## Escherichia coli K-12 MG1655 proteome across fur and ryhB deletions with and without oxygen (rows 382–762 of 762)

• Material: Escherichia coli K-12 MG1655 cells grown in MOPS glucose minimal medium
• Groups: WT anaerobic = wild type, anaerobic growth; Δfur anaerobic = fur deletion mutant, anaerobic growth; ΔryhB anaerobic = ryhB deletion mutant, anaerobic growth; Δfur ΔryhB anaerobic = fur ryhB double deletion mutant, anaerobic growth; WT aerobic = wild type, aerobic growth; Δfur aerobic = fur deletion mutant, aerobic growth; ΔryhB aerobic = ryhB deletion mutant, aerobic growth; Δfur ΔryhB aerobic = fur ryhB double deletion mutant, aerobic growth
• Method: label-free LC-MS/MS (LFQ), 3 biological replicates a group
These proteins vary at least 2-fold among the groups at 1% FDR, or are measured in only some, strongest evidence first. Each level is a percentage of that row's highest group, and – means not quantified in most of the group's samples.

Gene	Name	WT anaerobic	Δfur anaerobic	ΔryhB anaerobic	Δfur ΔryhB anaerobic	WT aerobic	Δfur aerobic	ΔryhB aerobic	Δfur ΔryhB aerobic
citF	Citrate lyase alpha chain	5	13	7	7	55	19	100	28
yhjU	Cellulose biosynthesis protein BcsG	33	28	27	15	88	99	95	100
ybjX	Virulence protein	98	68	100	97	53	35	55	43
arnC	Undecaprenyl-phosphate 4-deoxy-4-formamido-L-arabinose transferase	53	71	40	100	38	30	30	45
fbp	Fructose-1,6-bisphosphatase class 1	52	49	49	48	97	80	87	100
uspF	Universal stress protein F	95	86	100	95	39	37	40	38
flu	Antigen 43	75	14	32	45	100	49	48	50
proX	Glycine betaine/proline betaine-binding periplasmic protein	39	45	32	38	86	100	91	97
yajD	Putative HNH nuclease YajD	88	89	79	100	46	39	39	51
gapA	Glyceraldehyde-3-phosphate dehydrogenase	90	87	93	100	49	48	49	46
dbpA	ATP-dependent RNA helicase DbpA	40	18	44	23	86	76	52	100
thiF	Sulfur carrier protein ThiS adenylyltransferase	42	42	42	41	98	99	95	100
pckA	Phosphoenolpyruvate carboxykinase (ATP)	79	63	83	100	50	36	54	60
glsA1	Glutaminase 1	100	80	80	52	51	45	48	32
ybiC	Hypothetical oxidoreductase ybiC	52	41	56	44	95	94	100	81
thiS	Sulfur carrier protein ThiS	32	46	31	36	87	100	96	99
cspD	Cold shock-like protein CspD	77	83	82	100	33	35	42	38
lldD	L-lactate dehydrogenase	35	29	44	36	81	100	81	71
chuT	Putative Periplasmic binding protein	10	100	67	6	72	34	17	37
ttcA	tRNA-cytidine(32) 2-sulfurtransferase	66	43	60	56	100	75	90	96
ybhS	Probable multidrug ABC transporter permease YbhS	50	87	100	71	27	21	26	21
c1524	dATP/dGTP diphosphohydrolase MazZ domain-containing protein	–	–	–	100	9	15	10	16
ymgG	UPF0757 protein YmgG	41	35	60	100	15	14	14	18
glaH	Glutarate 2-hydroxylase	39	7	10	8	65	55	75	100
glpX	Fructose-1,6-bisphosphatase class 2	95	89	95	100	50	47	53	52
ybgA	DUF1722 domain-containing protein	20	49	26	12	100	89	93	97
frmB	S-formylglutathione hydrolase FrmB	97	100	93	94	54	39	56	56
cysJ	Sulfite reductase [NADPH] flavoprotein alpha-component	89	43	88	100	88	45	93	83
poxB	Pyruvate dehydrogenase [ubiquinone]	44	48	46	44	60	100	59	81
yccX	Acylphosphatase	82	58	100	92	40	33	48	46
gltL	Glutamate/aspartate transport ATP-binding protein gltL	48	43	41	46	100	79	91	94
c3655	Antigen 43	86	29	41	53	100	50	52	48
nth	Endonuclease III	47	45	40	35	100	82	97	93
hycI	Hydrogenase 3 maturation protease	96	100	81	83	27	45	32	43
acuI	Probable acrylyl-CoA reductase AcuI	93	100	98	96	44	38	23	52
yciY	Uncharacterized protein YciY	68	100	54	55	7	7	15	–
gadE	Transcriptional regulator GadE	74	31	100	42	26	22	20	16
thrB	Homoserine kinase	36	45	35	35	100	95	93	91
dxs	1-deoxy-D-xylulose-5-phosphate synthase	81	41	73	84	89	48	92	100
c1204	Lipoprotein	100	8	10	99	87	38	51	85
acnA	Aconitate hydratase A	86	54	89	89	86	44	93	100
ubiV	Ubiquinone biosynthesis protein UbiV	100	94	91	84	24	38	32	13
zapE	Cell division protein ZapE	40	41	34	30	86	86	100	73
dcuA	C4-dicarboxylate transporter DcuA	75	41	100	95	52	29	53	39
livK	Leucine-specific-binding protein	53	49	55	61	97	88	97	100
rph	Ribonuclease PH	43	26	32	35	86	87	85	100
tpiA	Triosephosphate isomerase	95	91	100	89	44	48	45	45
yhcC	Protein YhcC	99	94	98	100	–	77	65	9
gabD	Succinate-semialdehyde dehydrogenase (NADP+)	52	47	52	50	97	95	100	96
mglB	D-galactose/methyl-galactoside binding periplasmic protein MglB	88	49	100	100	73	34	74	85
argT	Lysine/arginine/ornithine-binding periplasmic protein	51	29	47	53	100	91	95	98
amyA	Cytoplasmic alpha-amylase	59	51	55	42	94	96	100	99
galP	Galactose-proton symporter	81	15	20	18	100	80	98	82
rpe	Ribulose-phosphate 3-epimerase	48	66	49	100	40	54	35	47
ydiH	Uncharacterized protein YdiH	9	56	7	49	94	100	73	80
yjgM	Uncharacterized N-acetyltransferase YjgM	85	97	100	63	45	45	33	30
yebE	Inner membrane protein yebE	65	100	76	98	42	34	38	36
rimO	Ribosomal protein uS12 methylthiotransferase RimO	52	41	58	58	100	59	90	97
pykF	Pyruvate kinase	99	94	100	94	48	54	51	49
yacG	DNA gyrase inhibitor YacG	–	16	–	–	77	86	64	100
mdlB	Multidrug resistance-like ATP-binding protein MdlB	21	59	14	26	70	100	80	61
mgtA	Magnesium-transporting ATPase, P-type 1	49	100	60	84	33	35	37	39
ugpC	sn-glycerol-3-phosphate import ATP-binding protein UgpC	38	34	34	62	94	100	100	79
cmoM	tRNA 5-carboxymethoxyuridine methyltransferase	16	17	16	13	32	100	24	22
degP	Periplasmic serine endoprotease DegP	80	94	96	100	34	54	23	34
metR	HTH-type transcriptional regulator MetR	54	33	62	27	99	80	100	87
yibL	Uncharacterized protein YibL	95	100	92	94	44	56	43	42
ybgI	GTP cyclohydrolase 1 type 2 homolog	36	52	33	39	39	100	43	57
thiH	2-iminoacetate synthase	48	56	47	50	91	88	90	100
hydN	Electron transport protein HydN	100	–	22	43	12	–	–	7
agp	Glucose-1-phosphatase	86	73	100	100	46	46	49	52
ysgA	Putative carboxymethylenebutenolidase	28	27	17	22	96	73	56	100
htrA	peptidase Do	74	89	78	100	41	60	40	44
zur	Zinc uptake regulation protein	95	100	88	82	39	61	47	38
pdhR	Pyruvate dehydrogenase complex repressor	42	39	36	34	94	100	87	82
trhP	tRNA hydroxylation protein P	53	49	52	52	89	95	90	100
ghrA	Glyoxylate/hydroxypyruvate reductase A	48	49	45	50	90	84	100	87
ptsI	Phosphoenolpyruvate-protein phosphotransferase	85	87	79	100	52	50	48	46
thiG	Thiazole synthase	42	58	45	45	74	100	79	70
cecR	HTH-type transcriptional dual regulator CecR	48	79	100	85	26	25	26	22
yciI	Protein YciI	78	94	66	100	45	65	38	49
garR	2-hydroxy-3-oxopropionate reductase	61	29	100	99	39	27	53	46
acs	Acetyl-coenzyme A synthetase	77	59	84	100	66	38	67	72
rlmN	Dual-specificity RNA methyltransferase RlmN	58	46	56	52	98	78	98	100
cycA	D-serine/D-alanine/glycine transporter	39	50	48	36	84	89	100	66
ybgS	Uncharacterized protein YbgS	68	100	75	89	30	42	34	33
mtfA	Mlc titration factor A	100	64	94	100	55	41	47	44
eno	Enolase	94	100	94	89	50	56	50	48
mgsA	Methylglyoxal synthase	40	26	23	22	69	100	98	86
rluB	Ribosomal large subunit pseudouridine synthase B	78	46	70	58	96	67	91	100
ydhS	Uncharacterized protein YdhS	38	24	32	31	100	98	84	93
rimP	Ribosome maturation factor RimP	20	42	14	76	92	38	47	100
arnA	Bifunctional polymyxin resistance protein ArnA	40	75	39	100	44	36	39	60
eptB	Kdo(2)-lipid A phosphoethanolamine 7''-transferase	61	100	62	71	32	51	35	34
evgS	Sensor protein EvgS	31	27	32	23	59	44	76	100
appY	HTH-type transcriptional regulator AppY	87	46	100	79	86	25	89	80
pyrD	Dihydroorotate dehydrogenase (quinone)	100	75	98	98	44	47	45	46
paaY	Phenylacetic acid degradation protein PaaY	32	23	29	44	57	50	59	100
fimC	Chaperone protein FimC	47	100	58	65	33	65	39	54
qor	NADPH:quinone reductase	78	100	79	84	48	57	52	39
slyB	Outer membrane lipoprotein SlyB	89	95	100	90	44	50	43	39
malK	Maltose/maltodextrin import ATP-binding protein MalK	66	55	73	100	55	23	53	63
yraR	Putative NAD(P)-binding protein YraR	79	99	85	100	45	58	41	37
speE	Polyamine aminopropyltransferase	54	60	56	49	96	98	96	100
sixA	Phosphohistidine phosphatase SixA	23	41	37	31	97	96	100	80
yeiR	CobW C-terminal domain-containing protein	49	51	52	46	87	98	89	100
wecC	UDP-N-acetyl-D-mannosamine dehydrogenase	52	47	33	39	100	67	96	88
hemH	Ferrochelatase	58	52	59	19	98	100	99	94
mhpR	DNA-binding transcriptional activator MhpR	11	–	–	–	100	35	62	58
fucR	L-fucose operon activator	86	75	100	98	52	31	47	53
cadC	Transcriptional activator CadC	89	98	100	84	42	38	31	52
chbG	Chitooligosaccharide deacetylase	33	61	16	39	49	100	47	49
livG	High-affinity branched-chain amino acid transport ATP-binding protein LivG	53	50	50	53	100	95	97	85
lsrG	(4S)-4-hydroxy-5-phosphonooxypentane-2,3-dione isomerase	66	43	53	100	21	13	39	13
yjjV	Uncharacterized metal-dependent hydrolase YjjV	100	81	98	77	48	47	32	40
yaeQ	Uncharacterized protein YaeQ	35	45	40	49	89	93	100	88
psiF	Phosphate starvation-inducible protein PsiF	28	23	26	24	61	100	63	85
tcyJ	L-cystine-binding protein TcyJ	48	48	42	34	65	100	72	59
moaD	Molybdopterin synthase sulfur carrier subunit	41	31	28	26	26	100	35	92
wbbJ	Putative lipopolysaccharide biosynthesis O-acetyl transferase WbbJ	38	30	36	35	81	74	69	100
ybiV	Sugar phosphatase YbiV	44	61	43	47	98	100	93	91
yaeR	Uncharacterized protein YaeR	37	39	46	51	100	92	87	95
leuC	3-isopropylmalate dehydratase large subunit	99	89	92	100	73	47	74	81
mnmG	tRNA uridine 5-carboxymethylaminomethyl modification enzyme MnmG	59	49	60	50	95	82	95	100
alsB	D-allose-binding periplasmic protein	100	52	98	84	62	38	63	61
dsbC	Thiol:disulfide interchange protein DsbC	99	99	100	78	43	53	46	41
ybdL	Hypothetical aminotransferase ybdL	70	35	50	20	63	87	68	100
rihA	Pyrimidine-specific ribonucleoside hydrolase RihA	72	50	91	100	41	32	55	57
loiP	Metalloprotease LoiP	40	29	29	25	100	37	88	100
iaaA	Isoaspartyl peptidase	72	100	65	77	54	68	47	41
ompC	Outer membrane porin C	100	31	91	38	50	25	62	48
ycfS	Probable L,D-transpeptidase YcfS	–	–	–	–	89	30	100	81
c2520	Dynamin-type G domain-containing protein	42	23	30	46	98	57	92	100
dppB	Dipeptide transport system permease protein DppB	100	–	84	80	71	15	76	57
yqgE	UPF0301 protein YqgE	71	100	82	82	45	54	44	43
ydgD	Uncharacterized serine protease YdgD	40	44	48	58	100	91	88	99
treC	Trehalose-6-phosphate hydrolase	69	27	100	56	23	16	26	26
ydcL	Uncharacterized lipoprotein YdcL	80	100	89	82	45	65	49	45
yfbU	UPF0304 protein YfbU	85	100	76	97	30	44	36	31
gsiB	Glutathione-binding protein GsiB	79	100	70	74	47	68	46	47
c1628	Protein ycgM	100	80	93	72	50	33	56	35
ydjA	Putative NAD(P)H nitroreductase YdjA	51	62	51	47	90	100	100	95
hcxA	Hydroxycarboxylate dehydrogenase A	54	36	50	48	60	71	61	100
astA	Arginine N-succinyltransferase	79	60	67	100	22	16	20	19
sad	Succinate semialdehyde dehydrogenase [NAD(P)+] Sad	87	100	81	73	46	55	39	42
rpsL	Small ribosomal subunit protein uS12	50	32	36	30	87	92	91	100
galE	UDP-glucose 4-epimerase	52	49	54	52	98	100	89	91
ynhG	Probable L,D-transpeptidase YnhG	100	91	96	89	50	55	50	55
fliC	Flagellin	27	16	14	34	29	15	26	100
ubiC	Chorismate pyruvate-lyase	40	56	43	47	100	96	94	90
tauA	Taurine-binding periplasmic protein	33	26	63	35	56	100	80	64
tyrA	T-protein	73	44	78	61	67	77	70	100
menD	2-succinyl-5-enolpyruvyl-6-hydroxy-3-cyclohexene-1-carboxylate synthase	99	89	100	98	56	37	61	57
cdh	CDP-diacylglycerol pyrophosphatase	36	33	43	23	100	57	86	71
potG	Putrescine transport ATP-binding protein PotG	58	52	49	55	91	100	98	100
pspA	Phage shock protein A	93	86	100	94	55	54	56	48
dolP	Outer membrane lipoprotein DolP	87	100	88	90	62	72	39	57
sseB	Protein SseB	62	41	60	76	95	57	90	100
cspA	Cold shock protein CspA	100	35	87	93	28	25	41	47
yehX	Glycine betaine uptake system ATP-binding protein YehX	36	38	27	32	63	100	55	63
otsA	Trehalose-6-phosphate synthase	69	50	65	58	100	79	96	91
thiD	Hydroxymethylpyrimidine/phosphomethylpyrimidine kinase	45	63	49	48	63	100	67	63
yfeC	Uncharacterized protein YfeC	53	47	100	81	25	21	39	25
atpB	ATP synthase subunit a	74	82	100	76	37	40	38	40
leuD	3-isopropylmalate dehydratase small subunit	96	80	100	97	68	45	82	81
nagZ	Beta-hexosaminidase	92	42	100	72	96	42	95	93
dgcI	Probable diguanylate cyclase DgcI	80	84	100	82	59	39	52	31
aphA	Class B acid phosphatase	90	100	82	99	44	40	39	37
manY	PTS system mannose-specific EIIC component	100	91	97	86	37	33	47	54
yaeP	UPF0253 protein YaeP	15	17	–	–	77	89	100	84
ydcS	Putative ABC transporter Periplasmic binding protein ydcS	78	56	92	100	38	38	49	56
malM	Maltose operon periplasmic protein	62	45	67	100	60	27	57	71
yeaD	Putative glucose-6-phosphate 1-epimerase	92	85	88	100	58	44	54	48
c4222	Putative DNA processing protein	–	–	86	100	68	23	–	–
cysC	Adenylyl-sulfate kinase	46	43	37	36	87	100	87	75
cra	Catabolite repressor/activator	100	76	98	91	76	50	70	64
yfdI	Uncharacterized protein YfdI	36	44	35	29	100	45	94	84
queA	S-adenosylmethionine:tRNA ribosyltransferase-isomerase	47	35	52	47	94	77	81	100
pyrE	Orotate phosphoribosyltransferase	57	49	60	40	100	73	88	94
ssb	Single-stranded DNA-binding protein	48	50	54	54	79	92	84	100
ulaB	Ascorbate-specific PTS system EIIB component	77	43	100	87	55	24	39	43
yebG	Uncharacterized protein YebG	51	49	49	59	42	72	38	100
gdhA	NADP-specific glutamate dehydrogenase	100	88	89	91	45	74	49	70
yqiA	Esterase YqiA	67	70	64	35	72	100	75	69
csgD	CsgBAC operon transcriptional regulatory protein	18	85	16	37	48	100	45	37
c0318	Putative sugar-phosphate isomerase	100	48	40	48	16	23	31	–
ygaP	Thiosulfate sulfurtransferase YgaP	39	36	33	49	66	100	87	90
dadA	D-amino acid dehydrogenase	100	75	94	84	52	38	55	62
malE	Maltodextrin-binding protein	70	32	80	100	71	31	91	76
yjdJ	Uncharacterized protein	42	29	54	31	97	61	100	66
glcB	Malate synthase G	72	50	100	81	67	45	74	67
fpr	Flavodoxin/ferredoxin--NADP reductase	35	43	36	37	49	100	49	67
ycaR	UPF0434 protein YcaR	43	76	56	100	42	40	42	57
pmrD	Polymyxin B resistance protein pmrD	–	–	–	21	92	72	95	100
yciF	Protein YciF	48	24	73	31	79	63	100	55
yfcF	Hypothetical GST-like protein yfcF	41	43	49	36	80	100	88	86
cysK	Cysteine synthase A	90	100	94	92	57	84	50	63
ispH	4-hydroxy-3-methylbut-2-enyl diphosphate reductase	60	48	53	61	97	69	100	96
rlmA	23S rRNA (guanine(745)-N(1))-methyltransferase	35	34	32	37	98	100	98	90
ptsH	Phosphocarrier protein HPr	52	84	57	100	41	39	42	43
yceH	UPF0502 protein YceH	82	100	78	78	49	68	64	50
tadA	tRNA-specific adenosine deaminase	100	96	89	43	19	35	27	27
rlmG	Ribosomal RNA large subunit methyltransferase G	84	43	83	78	100	52	97	94
yqiB	Uncharacterized protein YqiB	32	36	30	32	40	100	39	84
thiE	Thiamine-phosphate synthase	54	45	51	49	89	90	100	88
ycfP	UPF0227 protein YcfP	89	72	89	100	70	46	62	70
preA	NAD-dependent dihydropyrimidine dehydrogenase subunit PreA	76	43	100	37	18	26	–	20
sdaB	L-serine dehydratase 2	94	48	92	100	19	28	27	26
yihM	Uncharacterized protein YihM	100	82	65	78	36	32	38	32
basR	Transcriptional Regulatory protein basR/pmrA	59	82	45	100	35	45	41	41
nnr	Bifunctional NAD(P)H-hydrate repair enzyme Nnr	32	38	30	20	99	100	74	79
yegH	UPF0053 protein YegH	60	97	62	100	40	51	42	33
garL	5-keto-4-deoxy-D-glucarate aldolase	59	56	100	100	18	18	42	38
yedJ	Uncharacterized protein YedJ	41	59	46	29	51	100	84	65
dmsD	Tat proofreading chaperone DmsD	63	77	51	100	23	23	27	23
yahO	Uncharacterized protein YahO	95	83	100	78	42	65	52	45
hybE	Hydrogenase-2 operon protein HybE	100	34	76	62	–	–	–	–
lnt	Apolipoprotein N-acyltransferase	48	52	44	40	81	100	95	87
bioF	8-amino-7-oxononanoate synthase	51	40	49	49	91	83	100	88
yjeK	L-lysine 2,3-aminomutase	54	44	48	57	93	70	100	85
aroM	AroM protein	50	37	56	32	79	100	94	88
yhdH	Protein yhdH	92	90	100	100	60	55	47	51
yccU	Uncharacterized protein YccU	83	100	85	62	47	74	49	50
proXp-y	Multifunctional Ser/Thr-tRNA deacylase ProXp-y	96	94	100	89	53	63	47	46
sra	Stationary-phase-induced ribosome-associated protein	66	52	63	45	100	91	91	78
yhfA	Protein YhfA	58	72	38	53	80	85	87	100
birA	Bifunctional ligase/repressor BirA	54	51	45	43	70	89	87	100
pspE	Thiosulfate sulfurtransferase PspE	90	74	91	100	48	42	46	48
yecA	Uncharacterized protein YecA	73	100	94	84	48	47	48	47
yohF	Uncharacterized oxidoreductase YohF	57	100	83	79	37	59	42	39
tdcF	Putative reactive intermediate deaminase TdcF	100	75	73	85	46	56	54	41
hemA	Glutamyl-tRNA reductase	66	97	65	100	62	53	58	49
ilvG	Acetolactate synthase	100	88	89	83	56	51	45	50
fadH	2,4-dienoyl-CoA reductase [(2E)-enoyl-CoA-producing]	83	50	95	100	53	20	80	89
plaP	Low-affinity putrescine importer PlaP	47	36	38	39	71	81	100	93
ybgJ	Carboxyltransferase domain-containing protein	23	94	–	29	87	100	75	100
ycaK	Uncharacterized NAD(P)H oxidoreductase YcaK	57	86	59	100	41	85	40	76
uxaC	Uronate isomerase	97	87	100	92	61	49	55	47
dcuB	Anaerobic C4-dicarboxylate transporter DcuB	90	39	100	63	–	–	–	–
tauD	Alpha-ketoglutarate-dependent taurine dioxygenase	37	46	30	31	29	100	33	60
yfaZ	Uncharacterized protein	94	100	57	56	38	23	38	40
sdaA	L-serine dehydratase 1	92	90	81	100	33	31	43	37
ybaQ	Uncharacterized HTH-type transcriptional regulator YbaQ	42	46	47	36	83	85	100	86
sdiA	Regulatory protein SdiA	36	50	35	59	88	67	76	100
lpxD	UDP-3-O-(3-hydroxymyristoyl)glucosamine N-acyltransferase	92	92	100	99	38	39	39	38
fadE	Acyl-coenzyme A dehydrogenase	53	44	54	60	98	58	100	77
fliA	RNA polymerase sigma factor FliA	31	53	33	100	40	22	39	51
ampC	Beta-lactamase	33	62	43	78	96	100	89	93
waaS	Lipopolysaccharide core biosynthesis protein WaaS	49	37	63	53	100	31	84	83
ybjL	Putative transport protein YbjL	23	59	67	54	87	93	100	91
nsrR	HTH-type transcriptional repressor NsrR	88	100	90	93	48	54	50	44
yciW	Uncharacterized protein YciW	65	80	59	44	82	100	82	69
yjjU	Uncharacterized protein YjjU	100	47	97	52	45	48	52	38
yeaH	UPF0229 protein YeaH	47	33	49	43	95	97	98	100
yjiA	Zinc chaperone YjiA	79	88	88	100	47	44	53	44
tcdA	tRNA threonylcarbamoyladenosine dehydratase	53	64	49	49	100	83	91	91
lipB	Octanoyltransferase	39	49	44	37	79	100	60	77
fhuD	Iron(3+)-hydroxamate-binding protein FhuD	–	100	52	72	34	88	48	97
pyrC	Dihydroorotase	96	100	97	99	49	66	52	58
tabA	Toxin-antitoxin biofilm protein TabA	69	98	86	100	72	34	74	32
idi	Isopentenyl-diphosphate Delta-isomerase	32	36	34	31	35	100	35	53
ptrB	Protease 2	24	38	36	40	53	100	85	87
nfi	Endonuclease V	62	63	66	46	91	100	96	89
sdhE	FAD assembly factor SdhE	86	53	97	100	66	31	65	81
yihD	Protein YihD	88	100	84	100	56	49	51	48
ghxP	Guanine/hypoxanthine permease GhxP	61	41	81	48	98	76	88	100
fsaA	Fructose-6-phosphate aldolase 1	87	95	100	86	52	70	57	50
btsR	Transcriptional regulatory protein BtsR	89	75	84	100	63	40	64	69
proC	Pyrroline-5-carboxylate reductase	76	47	90	100	81	42	79	76
astC	Succinylornithine transaminase	38	34	48	60	76	42	67	100
trmB	tRNA (guanine-N(7)-)-methyltransferase	61	49	57	53	94	86	100	88
rnhB	Ribonuclease HII	62	47	45	38	83	66	89	100
yffR	Uncharacterized protein YffR	81	48	100	94	72	41	74	51
slyD	FKBP-type peptidyl-prolyl cis-trans isomerase SlyD	100	97	94	97	50	62	55	50
ydcT	Uncharacterized ABC transporter ATP-binding protein YdcT	61	–	72	100	29	24	34	40
sodC	Superoxide dismutase [Cu-Zn]	95	96	100	80	48	66	54	54
hsdS	Type I restriction enzyme EcoKI specificity subunit	73	54	54	45	88	28	100	58
dsdA	D-serine dehydratase	50	57	50	45	78	100	83	78
ybgC	Acyl-CoA thioester hydrolase YbgC	86	100	95	85	25	65	44	49
fimH	Type 1 fimbrin D-mannose specific adhesin	27	100	26	48	26	61	30	46
yghZ	L-glyceraldehyde 3-phosphate reductase	76	53	62	100	35	29	34	45
fadB	Fatty acid oxidation complex subunit alpha	50	49	46	61	90	54	100	91
nfsA	Oxygen-insensitive NADPH nitroreductase	52	48	50	51	69	100	71	86
yfiB	Putative lipoprotein YfiB	70	49	38	36	92	60	68	100
nadA	Quinolinate synthase	100	86	96	99	52	57	61	48
yobH	Uncharacterized protein YobH	43	34	33	47	69	100	67	89
mntR	Transcriptional regulator MntR	42	55	37	74	71	60	100	63
ypfH	Esterase YpfH	71	80	81	100	33	58	27	32
dhaK	PEP-dependent dihydroxyacetone kinase, dihydroxyacetone-binding subunit DhaK	89	76	93	100	33	40	46	39
tbpA	Thiamine-binding periplasmic protein	56	60	61	46	79	100	70	72
pliG	Inhibitor of g-type lysozyme	83	74	100	85	41	59	48	29
srlR	Glucitol operon repressor	96	77	93	100	57	50	64	59
mnaT	L-amino acid N-acyltransferase MnaT	74	58	57	43	84	100	59	80
eco	Ecotin	74	100	98	100	53	48	55	55
allE	(S)-ureidoglycine aminohydrolase	83	100	92	96	57	64	49	59
ygiY	Sensor protein QseC	100	92	72	95	48	63	54	47
sat	Serine protease sat autotransporter	–	45	–	49	99	31	94	100
rpsQ	Small ribosomal subunit protein uS17	42	46	43	48	100	94	79	88
rplT	Large ribosomal subunit protein bL20	55	52	45	63	91	100	86	95
qmcA	Protein QmcA	82	100	85	82	48	54	47	53
otsB	Trehalose-6-phosphate phosphatase	55	61	65	48	100	99	96	94
ogt	Methylated-DNA--protein-cysteine methyltransferase	85	100	89	63	46	52	35	54
ybcH	Uncharacterized protein YbcH	94	100	95	71	63	62	51	43
rppH	RNA pyrophosphohydrolase	43	57	33	29	79	84	100	74
wbbK	Putative glycosyltransferase WbbK	39	30	40	35	57	66	80	100
dadX	Alanine racemase, catabolic	80	100	88	90	35	51	48	62
yegP	UPF0339 protein YegP	100	89	91	83	49	48	53	39
pgtP	Transporter protein	73	100	81	97	33	46	35	38
tsx	Nucleoside-specific channel-forming protein Tsx	35	36	30	81	71	47	90	100
lpoB	Penicillin-binding protein activator LpoB	85	100	86	81	49	60	59	51
fkpB	FKBP-type 16 kDa peptidyl-prolyl cis-trans isomerase	40	42	41	47	66	72	100	90
dapF	Diaminopimelate epimerase	92	73	100	74	46	44	44	44
mcrB	Type IV methyl-directed restriction enzyme EcoKMcrB subunit	54	49	54	54	100	38	91	94
yaiW	Uncharacterized protein YaiW	77	100	88	79	39	36	38	34
glxK	Glycerate 3-kinase	69	41	65	43	91	100	99	100
ynfC	UPF0257 lipoprotein YnfC	46	42	52	33	75	91	96	100
tolB	Tol-Pal system protein TolB	51	66	47	65	72	100	87	73
yrfG	GMP/IMP nucleotidase YrfG	60	38	62	51	100	67	75	93
tsaB	tRNA threonylcarbamoyladenosine biosynthesis protein TsaB	55	52	50	47	83	75	78	100
nlpC	Probable endopeptidase NlpC	35	58	38	47	71	82	81	100
epmA	Elongation factor P--(R)-beta-lysine ligase	44	45	54	42	84	60	93	100
deaD	ATP-dependent RNA helicase DeaD	100	48	94	70	81	68	81	82
flgH	Flagellar L-ring protein	49	77	76	100	73	56	39	67
recQ	ATP-dependent DNA helicase RecQ	64	47	55	62	84	74	100	87
amiC	N-acetylmuramoyl-L-alanine amidase AmiC	84	92	75	100	59	63	46	58
hdeA	Acid stress chaperone HdeA	100	72	85	49	43	44	41	36
rspR	HTH-type transcriptional repressor RspR	82	87	100	92	53	58	46	53
ybcL	UPF0098 protein YbcL	94	100	94	72	40	49	39	44
nagA	N-acetylglucosamine-6-phosphate deacetylase	40	85	37	100	50	63	40	47
dhaL	PEP-dependent dihydroxyacetone kinase, ADP-binding subunit DhaL	90	52	84	100	68	43	78	81
mdtB	Multidrug resistance protein MdtB	50	67	45	90	44	100	37	97
emtA	Endo-type membrane-bound lytic murein transglycosylase A	53	47	44	42	70	100	77	85
ugpQ	Glycerophosphoryl diester phosphodiesterase	54	45	57	46	100	77	79	82
ybjT	Putative NAD(P)-binding protein YbjT	100	85	86	91	53	65	48	50
ynjA	Uncharacterized protein YnjA	100	97	96	92	–	34	39	34
nanA	N-acetylneuraminate lyase	82	70	82	100	76	40	73	67
yffB	Protein YffB	76	76	100	76	50	49	50	44
waaJ	Lipopolysaccharide 1,2-glucosyltransferase	59	39	61	60	64	41	100	87
fhuF	Ferric iron reductase protein fhuF	–	52	–	46	–	100	–	66
mioC	Protein MioC	56	53	43	44	77	100	89	87
lptE	LPS-assembly lipoprotein LptE	77	100	91	82	49	65	63	49
lpp	Major outer membrane lipoprotein Lpp	72	73	60	100	49	56	55	46
pdeI	Probable cyclic di-GMP phosphodiesterase PdeI	88	67	100	68	60	37	59	42
priB	Replication restart protein PriB	80	66	89	100	51	48	43	47
rsxG	Ion-translocating oxidoreductase complex subunit G	37	47	42	42	89	100	70	71
bluR	HTH-type transcriptional repressor BluR	41	64	44	36	100	91	62	74
grxA	Glutaredoxin 1	51	45	51	54	46	100	49	87
yafK	Putative L,D-transpeptidase YafK	80	43	46	46	68	82	90	100
artI	Arginine-binding periplasmic protein 1	68	94	72	100	44	57	52	47
ccmH	Cytochrome c-type biogenesis protein CcmH	67	49	86	100	–	54	40	37
fimA	Type-1 fimbrial protein, A chain	57	57	54	57	40	100	55	61
yfdH	Prophage bactoprenol glucosyl transferase homolog	42	43	43	41	100	82	65	54
pabC	Aminodeoxychorismate lyase	83	100	74	66	50	62	52	53
yhjJ	Protein YhjJ	46	100	47	93	59	91	50	64
fklB	FKBP-type 22 kDa peptidyl-prolyl cis-trans isomerase	46	69	55	100	62	67	71	72
rfbC	dTDP-4-dehydrorhamnose 3,5-epimerase	73	46	51	54	100	77	96	78
dosC	Diguanylate cyclase DosC	74	100	66	40	87	87	81	67
cohE	Prophage repressor CohE	71	76	74	100	47	58	51	41
xerD	Tyrosine recombinase XerD	63	43	56	–	100	85	85	78
lit	Cell death peptidase	78	100	72	92	45	62	50	72
yhbO	Protein/nucleic acid deglycase 2	61	70	76	49	80	81	100	65
mpaA	Murein peptide amidase A	43	51	44	48	86	100	64	75
yjiH	Uncharacterized protein YjiH	24	14	23	100	15	28	19	–
flgM	Negative regulator of flagellin synthesis	57	59	67	100	75	45	59	100
rbsA	Ribose import ATP-binding protein RbsA	91	74	100	90	51	58	46	55
yqjG	Glutathionyl-hydroquinone reductase YqjG	62	87	100	84	54	53	49	62
ygiS	Probable deoxycholate-binding periplasmic protein YgiS	100	84	85	99	58	45	61	80
envZ	Sensor histidine kinase EnvZ	100	93	90	91	49	50	61	58
nrfC	Protein NrfC	100	–	92	47	–	–	–	–
yefM	Antitoxin YefM	100	89	83	85	69	63	62	47
yciN	Protein YciN	68	95	100	69	52	66	50	47
yciE	Protein YciE	46	62	54	60	70	100	64	74
ycgJ	Fels-1 Propage domain-containing protein	49	53	55	47	81	100	54	83
yjbB	Putative inorganic phosphate export protein YjbB	67	48	73	55	95	78	94	100
ampD	1,6-anhydro-N-acetylmuramyl-L-alanine amidase AmpD	50	69	51	56	92	80	79	100
sstT	Serine/threonine transporter SstT	83	100	89	80	67	79	52	49
fumD	Fumarase D	52	59	60	49	100	55	77	76
yejL	UPF0352 protein YejL	50	100	62	82	84	82	73	78
gpr	L-glyceraldehyde 3-phosphate reductase	95	94	88	100	–	–	–	–
fepE	Ferric enterobactin transport protein FepE	76	100	80	95	–	66	71	44
rpnC	Recombination-promoting nuclease RpnC	100	77	–	–	–	–	–	–